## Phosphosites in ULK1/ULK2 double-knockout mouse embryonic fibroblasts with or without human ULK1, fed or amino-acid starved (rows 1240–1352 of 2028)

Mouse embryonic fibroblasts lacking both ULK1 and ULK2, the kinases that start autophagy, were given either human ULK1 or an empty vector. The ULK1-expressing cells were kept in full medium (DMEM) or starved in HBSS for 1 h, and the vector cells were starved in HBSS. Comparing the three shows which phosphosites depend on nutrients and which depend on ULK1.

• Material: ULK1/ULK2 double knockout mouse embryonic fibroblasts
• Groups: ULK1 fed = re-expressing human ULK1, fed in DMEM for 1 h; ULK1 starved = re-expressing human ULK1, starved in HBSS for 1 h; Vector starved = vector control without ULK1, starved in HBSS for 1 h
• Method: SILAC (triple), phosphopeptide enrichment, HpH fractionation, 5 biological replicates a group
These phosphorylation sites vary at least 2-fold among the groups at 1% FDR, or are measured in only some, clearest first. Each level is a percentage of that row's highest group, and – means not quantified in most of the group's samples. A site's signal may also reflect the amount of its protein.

• Fzd6 S519 Frizzled-6 [Q61089] [ULK1 fed = 37, ULK1 starved = 100, Vector starved = 60]
• Hsph1 S810 Heat shock protein 105 kDa [Q61699] [ULK1 fed = 50, ULK1 starved = 72, Vector starved = 100]
• Uri1 S242 Unconventional prefoldin RPB5 interactor [Q3TLD5] [ULK1 fed = 49, ULK1 starved = 87, Vector starved = 100]
• Znf521 S605 Zinc finger protein 521 [Q6KAS7] [ULK1 fed = 100, ULK1 starved = 42, Vector starved = 65]
• Tmem115 T329 Transmembrane protein 115 [Q9WUH1] [ULK1 fed = 51, ULK1 starved = 47, Vector starved = 100]
• Cad S1859 Multifunctional protein CAD [B2RQC6] [ULK1 fed = 100, ULK1 starved = 51, Vector starved = 45]
• Gle1 S104 mRNA export factor GLE1 [Q8R322] [ULK1 fed = 50, ULK1 starved = 43, Vector starved = 100]
• Micall2 S150 MICAL-like protein 2 [Q3TN34] [ULK1 fed = 46, ULK1 starved = 96, Vector starved = 100]
• Tns3 S752 Tensin-3 [Q5SSZ5] [ULK1 fed = 47, ULK1 starved = 56, Vector starved = 100]
• Marcks S160 Myristoylated alanine-rich C-kinase substrate [P26645] [ULK1 fed = 100, ULK1 starved = 32, Vector starved = 55]
• Rps6ka4 S347 Ribosomal protein S6 kinase alpha-4 [Q9Z2B9] [ULK1 fed = 100, ULK1 starved = 50, Vector starved = 38]
• Agps S57 Alkyldihydroxyacetonephosphate synthase, peroxisomal [Q8C0I1] [ULK1 fed = 41, ULK1 starved = 64, Vector starved = 100]
• Zc3hc1 T332 Zinc finger C3HC-type protein 1 [Q80YV2] [ULK1 fed = 46, ULK1 starved = 85, Vector starved = 100]
• Ppp1r12c S411 Protein phosphatase 1 regulatory subunit 12C [Q3UMT1] [ULK1 fed = 100, ULK1 starved = 38, Vector starved = 38]
• Lamtor1 S42 Ragulator complex protein LAMTOR1 [Q9CQ22] [ULK1 fed = 90, ULK1 starved = 100, Vector starved = 22]
• Champ1 S405 Chromosome alignment-maintaining phosphoprotein 1 [Q8K327] [ULK1 fed = 100, ULK1 starved = 56, Vector starved = 47]
• Sh3rf3 S770 E3 ubiquitin-protein ligase SH3RF3 [Q8C120] [ULK1 fed = 53, ULK1 starved = 38, Vector starved = 100]
• Steap3 S17 Metalloreductase STEAP3 [Q8CI59] [ULK1 fed = 100, ULK1 starved = 57, Vector starved = 41]
• Prdm2 S1475 PR domain zinc finger protein 2 [A2A7B5] [ULK1 fed = 100, ULK1 starved = 65, Vector starved = 49]
• Pnn S120 Pinin [O35691] [ULK1 fed = 100, ULK1 starved = 46, Vector starved = 42]
• Smpd4 S130 Sphingomyelin phosphodiesterase 4 [Q6ZPR5] [ULK1 fed = 49, ULK1 starved = 75, Vector starved = 100]
• Gm20518 S380 Integral membrane protein DGCR2/IDD [E9Q548] [ULK1 fed = 100, ULK1 starved = 56, Vector starved = 43]
• Eif4ebp1 S100 Eukaryotic translation initiation factor 4E-binding protein 1 [Q60876] [ULK1 fed = 42, ULK1 starved = 100, Vector starved = 61]
• Prune2 T2312 Protein prune homolog 2 [Q52KR3] [ULK1 fed = 44, ULK1 starved = 100, Vector starved = 99]
• Tpr T727 Nucleoprotein TPR [F6ZDS4] [ULK1 fed = 47, ULK1 starved = 69, Vector starved = 100]
• Hspa12b S29 Heat shock 70 kDa protein 12B [Q9CZJ2] [ULK1 fed = 21, ULK1 starved = 28, Vector starved = 100]
• Pds5b S1176 Sister chromatid cohesion protein PDS5 homolog B [Q4VA53] [ULK1 fed = 100, ULK1 starved = 53, Vector starved = 46]
• Fat1 S4355 FAT atypical cadherin 1 [F2Z4A3] [ULK1 fed = 100, ULK1 starved = 31, Vector starved = 40]
• Suco S1069 SUN domain-containing ossification factor [Q8C341] [ULK1 fed = 47, ULK1 starved = 64, Vector starved = 100]
• Atrx S766 Transcriptional regulator ATRX [Q61687] [ULK1 fed = 100, ULK1 starved = 40, Vector starved = 42]
• Ranbp2 S796 E3 SUMO-protein ligase RanBP2 [Q9ERU9] [ULK1 fed = 44, ULK1 starved = 73, Vector starved = 100]
• Irs1 S378 Insulin receptor substrate 1 [P35569] [ULK1 fed = 100, ULK1 starved = 34, Vector starved = 39]
• Chd9 S230 Chromodomain-helicase-DNA-binding protein 9 [Q8BYH8] [ULK1 fed = 100, ULK1 starved = 61, Vector starved = 33]
• Pus7 S657 Pseudouridylate synthase 7 homolog [Q91VU7] [ULK1 fed = 100, ULK1 starved = 66, Vector starved = 37]
• Atxn1l S251 Ataxin-1-like [P0C7T6] [ULK1 fed = 38, ULK1 starved = 90, Vector starved = 100]
• Rangap1 S444 Ran GTPase-activating protein 1 [P46061] [ULK1 fed = 33, ULK1 starved = 100, Vector starved = 94]
• Ccdc6 S45 Coiled-coil domain-containing protein 6 [D3YZP9] [ULK1 fed = 49, ULK1 starved = 62, Vector starved = 100]
• Zzef1 S2407 Zinc finger ZZ-type and EF-hand domain-containing protein 1 [Q5SSH7] [ULK1 fed = 42, ULK1 starved = 75, Vector starved = 100]
• Smarca4 S610 SWI/SNF-related matrix-associated actin-dependent regulator of chromatin subfamily A member 4 [Q3TKT4] [ULK1 fed = 41, ULK1 starved = 86, Vector starved = 100]
• Gorasp2 S411 Golgi reassembly-stacking protein 2 [Q99JX3] [ULK1 fed = 100, ULK1 starved = 52, Vector starved = 21]
• Cox4i1 S58 Cytochrome c oxidase subunit 4 isoform 1, mitochondrial [P19783] [ULK1 fed = 100, ULK1 starved = 99, Vector starved = 34]
• Itpr3 S934 Inositol 1,4,5-trisphosphate-gated calcium channel ITPR3 [P70227] [ULK1 fed = 49, ULK1 starved = 57, Vector starved = 100]
• Ahnak S4079 AHNAK nucleoprotein [E9Q616] [ULK1 fed = 100, ULK1 starved = 81, Vector starved = 33]
• Esco1 S202 N-acetyltransferase ESCO1 [Q69Z69] [ULK1 fed = 100, ULK1 starved = 43, Vector starved = 41]
• Sh3d19 S274 SH3 domain-containing protein 19 [Q91X43] [ULK1 fed = 100, ULK1 starved = 44, Vector starved = 38]
• Acin1 S387 Apoptotic chromatin condensation inducer in the nucleus [Q9JIX8] [ULK1 fed = 44, ULK1 starved = 71, Vector starved = 100]
• Nop56 T546 Nucleolar protein 56 [Q9D6Z1] [ULK1 fed = 100, ULK1 starved = 45, Vector starved = 49]
• Mta1 T564 Metastasis-associated protein MTA1 [Q8K4B0] [ULK1 fed = 100, ULK1 starved = 47, Vector starved = 51]
• Zfp62 S881 Zinc finger protein 62 [Q8C827] [ULK1 fed = 48, ULK1 starved = 81, Vector starved = 100]
• Tbc1d4 S3 TBC1 domain family member 4 [Q8BYJ6] [ULK1 fed = 100, ULK1 starved = 43, Vector starved = 70]
• Mprip S376 Myosin phosphatase Rho-interacting protein [P97434] [ULK1 fed = 100, ULK1 starved = 70, Vector starved = 39]
• Flnb S2369 Filamin-B [Q80X90] [ULK1 fed = 100, ULK1 starved = 49, Vector starved = 32]
• Pphln1 T214 Periphilin-1 [Q8K2H1] [ULK1 fed = 40, ULK1 starved = 86, Vector starved = 100]
• Nsd3 S478 Histone-lysine N-methyltransferase NSD3 [Q6P2L6] [ULK1 fed = 100, ULK1 starved = 39, Vector starved = 51]
• Carmil1 S122 F-actin-uncapping protein LRRC16A [Q6EDY6] [ULK1 fed = 43, ULK1 starved = 77, Vector starved = 100]
• Ahnak S3140 AHNAK nucleoprotein [E9Q616] [ULK1 fed = 100, ULK1 starved = 40, Vector starved = 51]
• Gja1 S279 Gap junction alpha-1 protein [P23242] [ULK1 fed = 100, ULK1 starved = 47, Vector starved = 47]
• Tfeb S108 Transcription factor EB [Q9R210] [ULK1 fed = 100, ULK1 starved = 44, Vector starved = 40]
• Rsrp1 S17 Arginine/serine-rich protein 1 [Q3UC65] [ULK1 fed = 100, ULK1 starved = 58, Vector starved = 49]
• Ccdc88a S449 Girdin [Q5SNZ0] [ULK1 fed = 100, ULK1 starved = 75, Vector starved = 45]
• Ddx39b T172 Spliceosome RNA helicase Ddx39b [Q9Z1N5] [ULK1 fed = 43, ULK1 starved = 76, Vector starved = 100]
• Ank3 S22 Ankyrin-3 [G5E8K5] [ULK1 fed = 100, ULK1 starved = 40, Vector starved = 47]
• Map1b S1391 Microtubule-associated protein 1B [P14873] [ULK1 fed = 18, ULK1 starved = 100, Vector starved = 53]
• Csnk1e S405 Casein kinase I isoform epsilon [Q9JMK2] [ULK1 fed = 100, ULK1 starved = 60, Vector starved = 36]
• Nes S1188 Nestin [Q6P5H2] [ULK1 fed = 47, ULK1 starved = 100, Vector starved = 97]
• Hck S34 Tyrosine-protein kinase HCK [P08103] [ULK1 fed = 37, ULK1 starved = 71, Vector starved = 100]
• Arhgap29 S1028 Rho GTPase-activating protein 29 [Q8CGF1] [ULK1 fed = 100, ULK1 starved = 45, Vector starved = 45]
• Adrb2 S246 Beta-2 adrenergic receptor [P18762] [ULK1 fed = 42, ULK1 starved = 70, Vector starved = 100]
• Bod1l S2888 Biorientation of chromosomes in cell division protein 1-like 1 [E9Q6J5] [ULK1 fed = 100, ULK1 starved = 45, Vector starved = 43]
• Synm S1502 Synemin [Q70IV5] [ULK1 fed = 100, ULK1 starved = 48, Vector starved = 75]
• Foxo1 S300 Forkhead box protein O1 [Q9R1E0] [ULK1 fed = 42, ULK1 starved = 86, Vector starved = 100]
• Ndrg1 S336 Protein NDRG1 [Q62433] [ULK1 fed = 100, ULK1 starved = 36, Vector starved = 45]
• Srp68 S625 Signal recognition particle subunit SRP68 [Q8BMA6] [ULK1 fed = 86, ULK1 starved = 100, Vector starved = 48]
• Fam193b S764 Protein FAM193B [Q3U2K0] [ULK1 fed = 48, ULK1 starved = 84, Vector starved = 100]
• Adnp S737 Activity-dependent neuroprotector homeobox protein [Q9Z103] [ULK1 fed = 39, ULK1 starved = 100, Vector starved = 91]
• Pphln1 S124 Periphilin-1 [Q8K2H1] [ULK1 fed = 100, ULK1 starved = 39, Vector starved = 45]
• Utrn S3295 Utrophin [E9Q6R7] [ULK1 fed = 100, ULK1 starved = 51, Vector starved = 36]
• Rell1 S110 RELT-like protein 1 [Q8K2J7] [ULK1 fed = 100, ULK1 starved = 86, Vector starved = 45]
• Sntb1 S86 Beta-1-syntrophin [Q99L88] [ULK1 fed = 100, ULK1 starved = 48, Vector starved = 41]
• Ifitm3 S38 Interferon-induced transmembrane protein 3 [Q9CQW9] [ULK1 fed = 100, ULK1 starved = 36, Vector starved = 48]
• Stx7 T79 Syntaxin-7 [O70439] [ULK1 fed = 43, ULK1 starved = 55, Vector starved = 100]
• Rps6kb1 S441 Ribosomal protein S6 kinase beta-1 [Q8BSK8] [ULK1 fed = 100, ULK1 starved = 73, Vector starved = 48]
• Lin54 S310 Protein lin-54 homolog [Q571G4] [ULK1 fed = 100, ULK1 starved = 46, Vector starved = 54]
• Lrrfip1 S649 Leucine-rich repeat flightless-interacting protein 1 [Q3UZ39] [ULK1 fed = 41, ULK1 starved = 79, Vector starved = 100]
• Tent4b S50 Terminal nucleotidyltransferase 4B [Q68ED3] [ULK1 fed = 48, ULK1 starved = 100, Vector starved = 97]
• Ahnak T5567 AHNAK nucleoprotein [E9Q616] [ULK1 fed = 100, ULK1 starved = 44, Vector starved = 51]
• Ankrd34a S460 Ankyrin repeat domain 34A [B2RW11] [ULK1 fed = 95, ULK1 starved = 100, Vector starved = 47]
• Tmf1 S340 TATA element modulatory factor [B9EKI3] [ULK1 fed = 49, ULK1 starved = 50, Vector starved = 100]
• Tsc22d2 S587 TSC22 domain family protein 2 [E9Q7M2] [ULK1 fed = 47, ULK1 starved = 81, Vector starved = 100]
• Ubr2 S1009 E3 ubiquitin-protein ligase UBR2 [Q6WKZ8] [ULK1 fed = 49, ULK1 starved = 88, Vector starved = 100]
• Ubap1 S146 Ubiquitin-associated protein 1 [Q8BH48] [ULK1 fed = 100, ULK1 starved = 63, Vector starved = 44]
• Ctnnd1 S899 Catenin delta-1 [P30999] [ULK1 fed = 48, ULK1 starved = 100, Vector starved = 66]
• Fam83h T1138 Protein FAM83H [Q148V8] [ULK1 fed = 50, ULK1 starved = 98, Vector starved = 100]
• Prkce S337 Protein kinase C epsilon type [P16054] [ULK1 fed = 46, ULK1 starved = 83, Vector starved = 100]
• Foxk2 S526 Forkhead box protein K2 [Q3UCQ1] [ULK1 fed = 100, ULK1 starved = 46, Vector starved = 50]
• Klf10 S248 Krueppel-like factor 10 [O89091] [ULK1 fed = 100, ULK1 starved = 32, Vector starved = 27]
• Cep170b S419 Centrosomal protein of 170 kDa protein B [Q80U49] [ULK1 fed = 100, ULK1 starved = 40, Vector starved = 42]
• Acbd3 S126 Golgi resident protein GCP60 [Q8BMP6] [ULK1 fed = 45, ULK1 starved = 67, Vector starved = 100]
• Cdk18 S111 Cyclin-dependent kinase 18 [Q04899] [ULK1 fed = 47, ULK1 starved = 100, Vector starved = 94]
• Vps13c S736 Intermembrane lipid transfer protein VPS13C [Q8BX70] [ULK1 fed = 57, ULK1 starved = 100, Vector starved = 44]
• Slc7a11 S26 Cystine/glutamate transporter [Q9WTR6] [ULK1 fed = 24, ULK1 starved = 100, Vector starved = 61]
• Epn3 T494 Epsin-3 [Q91W69] [ULK1 fed = 36, ULK1 starved = 85, Vector starved = 100]
• Dlg5 S264 Disks large homolog 5 [E9Q9R9] [ULK1 fed = 47, ULK1 starved = 60, Vector starved = 100]
• Sap130 S439 Histone deacetylase complex subunit SAP130 [Q8BIH0] [ULK1 fed = 32, ULK1 starved = 70, Vector starved = 100]
• Osbpl8 S305 Oxysterol-binding protein-related protein 8 [B9EJ86] [ULK1 fed = 84, ULK1 starved = 100, Vector starved = 33]
• Anks1a S636 Ankyrin repeat and SAM domain-containing protein 1A [P59672] [ULK1 fed = 100, ULK1 starved = 57, Vector starved = 45]
• Uckl1 T53 Uridine-cytidine kinase-like 1 [Q91YL3] [ULK1 fed = 48, ULK1 starved = 94, Vector starved = 100]
• Kif7 S900 Kinesin-like protein KIF7 [B7ZNG0] [ULK1 fed = 44, ULK1 starved = 66, Vector starved = 100]
• Nup98 S709 Nuclear pore complex protein Nup98-Nup96 [Q6PFD9] [ULK1 fed = 80, ULK1 starved = 100, Vector starved = 46]
• Golgb1 S1792 Golgin B1 [E9PVZ8] [ULK1 fed = 41, ULK1 starved = 46, Vector starved = 100]
• Kctd12 S187 BTB/POZ domain-containing protein KCTD12 [Q6WVG3] [ULK1 fed = 28, ULK1 starved = 22, Vector starved = 100]
• Mideas S624 Mitotic deacetylase associated SANT domain protein [E9Q2I4] [ULK1 fed = 100, ULK1 starved = 48, Vector starved = 49]
• Dnttip2 T612 Deoxynucleotidyltransferase terminal-interacting protein 2 [Q8R2M2] [ULK1 fed = 100, ULK1 starved = 52, Vector starved = 48]